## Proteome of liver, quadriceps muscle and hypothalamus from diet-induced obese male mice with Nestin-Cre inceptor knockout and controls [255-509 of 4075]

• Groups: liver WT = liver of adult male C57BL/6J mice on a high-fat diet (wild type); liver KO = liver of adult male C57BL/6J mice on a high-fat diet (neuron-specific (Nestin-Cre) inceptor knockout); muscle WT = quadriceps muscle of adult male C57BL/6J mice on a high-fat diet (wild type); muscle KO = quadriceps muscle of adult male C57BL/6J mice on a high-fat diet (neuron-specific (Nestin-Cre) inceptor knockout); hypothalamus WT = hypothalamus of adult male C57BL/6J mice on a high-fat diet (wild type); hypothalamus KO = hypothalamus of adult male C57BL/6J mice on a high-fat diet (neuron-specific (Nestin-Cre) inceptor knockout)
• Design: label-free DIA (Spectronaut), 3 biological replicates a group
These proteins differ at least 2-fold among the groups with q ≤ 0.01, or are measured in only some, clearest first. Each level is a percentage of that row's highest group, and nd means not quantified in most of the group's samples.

symbol,liver WT,liver KO,muscle WT,muscle KO,hypothalamus WT,hypothalamus KO
Dusp23,12,11,100,100,1,1
Gdpd1,3,2,78,68,94,100
Atp1b1,2,3,4,4,97,100
4931406C07Rik,85,100,10,9,4,5
Cyb5a,100,74,2,3,3,4
Dpysl3,3,3,16,14,100,98
Gm20441,100,95,3,3,5,4
Tubb5,3,2,2,2,95,100
Erap1,100,81,25,28,4,5
Hspa4l,10,8,2,2,100,88
Ablim2,2,3,100,99,59,62
Aldh16a1,100,88,8,8,4,3
Dzank1,1,<1,nd,nd,99,100
Ncald,3,3,2,2,77,100
Mag,nd,<1,nd,<1,95,100
Gne,93,100,4,3,8,7
Cyb5r1,3,3,100,90,29,26
Slc3a2,3,3,4,4,100,86
Fmo1,100,100,4,4,2,2
Cacnb1,2,nd,91,100,6,5
Smyd2,2,4,94,100,4,3
Col6a6,<1,<1,100,99,nd,nd
Papss2,99,100,<1,<1,1,<1
Suox,87,100,25,26,4,3
Lamb1,4,6,73,100,5,5
Oxct1,1,<1,48,37,99,100
Efhd2,15,13,4,3,86,100
Mat1a,10,100,<1,<1,2,nd
Prkar2b,2,3,6,6,97,100
Tubb4b,6,5,8,8,100,96
Pon3,65,100,75,74,<1,nd
Lactb2,100,98,11,12,4,4
Ccdc28a,nd,<1,100,nd,3,3
Add1,4,4,5,6,92,100
Acsl5,100,82,26,24,1,1
Selenbp1,100,94,6,10,4,4
Alg6,5,5,4,3,100,71
Ap2b1,13,11,4,4,100,93
Clta,20,19,3,3,100,94
Galm,67,100,4,8,3,1
Septin7,5,6,3,4,95,100
Anxa11,18,16,90,100,5,5
Prkcb,<1,nd,nd,2,83,100
Snta1,5,3,90,100,16,17
Dmxl2,4,3,nd,nd,100,100
Pfkp,3,4,6,5,99,100
Atp6v1h,5,5,4,4,100,97
Cfl1,13,10,2,2,100,99
Atp6v1e1,6,5,5,6,100,98
Cops7b,37,15,<1,nd,77,100
Syngr1,nd,nd,1,<1,93,100
Pygb,7,7,4,3,95,100
Stx1a,<1,nd,nd,nd,100,90
Anxa4,87,100,44,42,4,6
Acss2,100,89,5,3,4,5
Rbp4,100,81,29,37,5,2
Lama2,7,<1,74,100,3,4
Pon1,100,96,9,5,3,2
Ensa,5,3,23,21,87,100
Atp6v1c1,5,4,6,4,100,100
Rpl3,100,92,4,3,21,22
Ubqln2,2,2,2,2,92,100
Gnb2,7,6,8,8,99,100
Tapbp,73,100,18,15,2,2
Cyfip2,<1,<1,100,nd,9,8
Dhrs1,100,91,4,6,15,16
Trdn,nd,<1,31,100,nd,nd
Ldhd,100,95,13,16,3,3
Pacs1,3,3,8,10,100,99
Homer1,4,6,100,100,79,73
Hsd17b4,100,88,4,4,5,5
Dap,100,76,4,3,3,2
Hspg2,19,21,91,100,6,6
Acad12,28,36,94,100,3,3
Fabp5,39,21,5,2,91,100
Gstm2,87,59,56,100,3,4
Calm1/Calm2/Calm3,4,3,10,10,81,100
Septin5,nd,<1,nd,nd,100,95
Nsdhl,100,80,7,6,4,5
Rrbp1,100,70,4,6,11,11
Camkk1,<1,nd,nd,nd,92,100
Coq8a,41,32,87,100,3,3
Plec,6,5,100,100,15,15
Idi1,100,82,4,3,12,13
Hmgcs2,3,100,<1,nd,<1,<1
Map2k3,20,21,79,100,<1,<1
Ttc38,100,92,9,10,5,4
Hprt1,24,26,4,3,100,88
Tmem254,89,100,3,2,5,4
Gpx1,100,99,4,5,7,7
Cdh2,43,31,nd,2,99,100
Cpox,100,91,20,18,7,6
Sh3glb2,6,8,11,11,100,92
Acaa2,100,86,30,35,3,3
Cyp2d22,100,100,7,6,10,11
Acads,100,86,43,48,5,3
Gbe1,93,100,22,19,4,4
Ybx3,15,12,100,86,3,3
Mapkapk2,17,22,100,77,3,4
Aldh9a1,96,100,2,2,17,18
Atp2b3,nd,nd,nd,1,95,100
Slc7a5,<1,nd,nd,nd,94,100
Endod1,2,4,4,5,89,100
Snap47,10,9,3,13,99,100
Cd81,4,4,3,4,84,100
Gcdh,100,100,7,8,6,5
Ppp1r12c,3,2,70,100,8,7
Ggt7,1,nd,nd,nd,96,100
Septin6,4,3,nd,nd,100,99
Tor1b,35,41,87,100,4,4
Slc25a13,100,91,2,4,2,2
Tuba4a,7,7,15,13,100,87
Tpi1,8,7,100,100,14,14
Rtn3,7,6,3,3,83,100
Fscn1,5,6,8,7,97,100
Tecr,24,25,86,100,5,5
Pygl,100,98,4,30,1,1
Ddt,100,79,4,3,16,14
Aoc3,1,2,100,88,2,3
Lrrc20,nd,2,94,100,<1,4
Sv2c,1,nd,nd,31,100,98
Pip4k2a,5,5,8,8,91,100
Slc37a4,48,38,100,88,2,3
Sirt2,5,5,16,18,100,90
Msrb3,2,3,73,100,3,nd
Ywhah,5,5,3,4,95,100
Clasp2,4,6,15,11,100,98
Ywhaq,10,8,6,4,80,100
Tma16,3,8,57,100,nd,<1
Zbtb16,1,4,80,100,4,5
Svil,7,18,80,100,1,nd
Apoe,94,100,6,7,75,85
Gnpnat1,100,100,14,4,2,2
Coasy,96,100,7,7,13,13
Aqp4,3,1,3,4,72,100
Epb41l1,<1,4,nd,nd,100,100
Rhob,2,3,4,8,91,100
Slc44a2,4,4,73,100,24,23
Gpam,100,100,25,10,3,3
Camkk2,nd,<1,nd,nd,85,100
Adam23,1,<1,nd,nd,76,100
Pex16,72,100,11,10,3,3
Coro6,nd,nd,100,98,2,2
Sptbn1,6,5,7,6,100,98
Adap1,2,1,nd,nd,99,100
Hacd2,64,100,2,1,11,12
Serpinb6,7,6,100,71,11,11
Shmt2,95,100,10,8,5,6
Cltc,20,18,8,9,95,100
Mbp,nd,nd,<1,2,96,100
Madd,1,3,nd,nd,100,95
Gap43,nd,2,nd,nd,100,97
Pdk4,<1,<1,100,88,<1,nd
Abca6,22,100,12,9,nd,<1
Cfl2,8,7,67,100,29,30
Tmod1,nd,nd,91,100,2,2
Ccdc177,1,nd,nd,nd,100,99
Vat1l,nd,nd,nd,<1,100,91
Flot1,10,7,5,7,100,99
Glud1,92,100,8,7,42,39
Cps1,74,100,2,<1,<1,2
Psmb8,100,90,14,9,5,5
Lemd2,11,13,100,87,7,7
Tigar,6,5,100,71,9,8
Pcx,97,100,5,5,24,25
Cyb5r3,100,83,11,8,13,12
Camk2d,5,5,28,38,100,99
Sptan1,8,7,6,6,100,99
Acadvl,42,34,88,100,5,5
Ldha,14,14,100,93,6,6
Smpd3,7,3,nd,nd,93,100
Ugt2a3,9,100,6,7,<1,nd
Lmo7,34,36,100,96,5,8
Dlg4,2,<1,nd,nd,79,100
Fcgrt,77,100,25,32,5,4
Ywhab,9,7,6,6,92,100
Rab12,7,5,100,92,58,58
Gusb,93,100,8,7,6,7
Pxn,35,63,100,87,6,5
Prkce,2,1,nd,nd,98,100
Dmd,6,5,89,100,9,10
Apod,4,1,nd,nd,63,100
Rap1gds1,4,3,5,6,87,100
Emc9,3,9,100,92,2,3
Dcaf6,3,6,100,93,7,7
Hsd17b12,53,100,3,<1,31,33
Llgl1,2,nd,nd,nd,94,100
Phf3,92,100,25,32,6,4
Rtn4,6,7,100,98,14,14
Map3k20,8,9,100,71,1,4
Ap2a1,10,10,6,9,99,100
Kif2a,1,2,nd,nd,98,100
Gapdh,9,10,100,95,14,14
Sgcb,nd,<1,100,97,2,nd
Lman1,100,90,25,25,9,7
Pde2a,10,10,3,3,100,98
Pacsin3,12,10,89,100,5,5
Aco1,100,88,12,9,9,9
Rpia,19,24,100,89,3,4
Gpd1,26,27,100,96,4,5
Gstt2,100,80,28,31,6,4
Gda,15,14,7,6,100,88
Sh3gl2,2,<1,nd,nd,91,100
Eif4e3,10,16,100,98,4,3
Ncan,2,nd,nd,16,99,100
Timp2,1,2,nd,15,100,75
Lyplal1,100,94,7,5,31,25
Samd4a,2,3,100,70,11,11
Napg,6,5,14,18,100,88
Prkaa2,21,20,83,100,3,3
Tpp1,17,17,100,98,4,4
Acot7,7,7,1,2,100,92
Wfs1,6,3,100,86,38,37
Rbm12,7,2,100,nd,3,3
Abr,3,1,nd,nd,87,100
Msra,93,100,8,7,6,6
Ak2,95,100,17,14,6,6
Scly,90,100,8,8,5,6
Shmt1,92,100,3,4,<1,<1
Hsp90aa1,28,26,7,6,100,100
Col15a1,<1,2,100,96,<1,1
Dmtn,5,2,nd,nd,93,100
Aldh2,100,98,6,6,8,8
Tkt,100,94,6,9,99,97
Pla2g7,5,4,100,69,31,26
Pcbd1,92,100,nd,nd,5,4
Gpi,7,8,100,88,20,19
Tmsb4x,8,5,5,4,68,100
Ifitm3,100,84,26,18,4,4
Pdxp,nd,1,nd,6,100,95
Psme4,51,62,82,100,5,6
Cavin2,16,10,100,68,3,3
Mapk1,8,8,15,16,100,87
Idh1,100,85,8,9,12,12
Gnb1,2,2,2,2,100,99
Gabarapl2,nd,2,nd,16,100,94
Lamp2,100,97,16,14,7,7
Ptbp2,4,4,nd,nd,85,100
Adk,100,84,6,6,6,7
Map2k6,7,8,81,100,7,7
Asrgl1,8,8,72,77,100,93
Tmsb10,3,2,nd,nd,82,100
Slc4a4,7,7,4,3,59,100
Sdk2,nd,1,nd,nd,88,100
Col18a1,54,65,100,99,8,9
Myoz3,nd,nd,100,96,nd,<1
Pdxk,20,18,8,9,100,88
Znf219,100,69,45,49,5,4
Ap2s1,15,11,7,7,91,100
Rala,9,7,15,16,100,90
Clip1,7,7,93,100,27,24
Cask,26,22,6,5,100,87
Coq9,16,16,88,100,6,7
Itih5,nd,4,100,100,17,17
Ubac1,8,6,100,89,10,10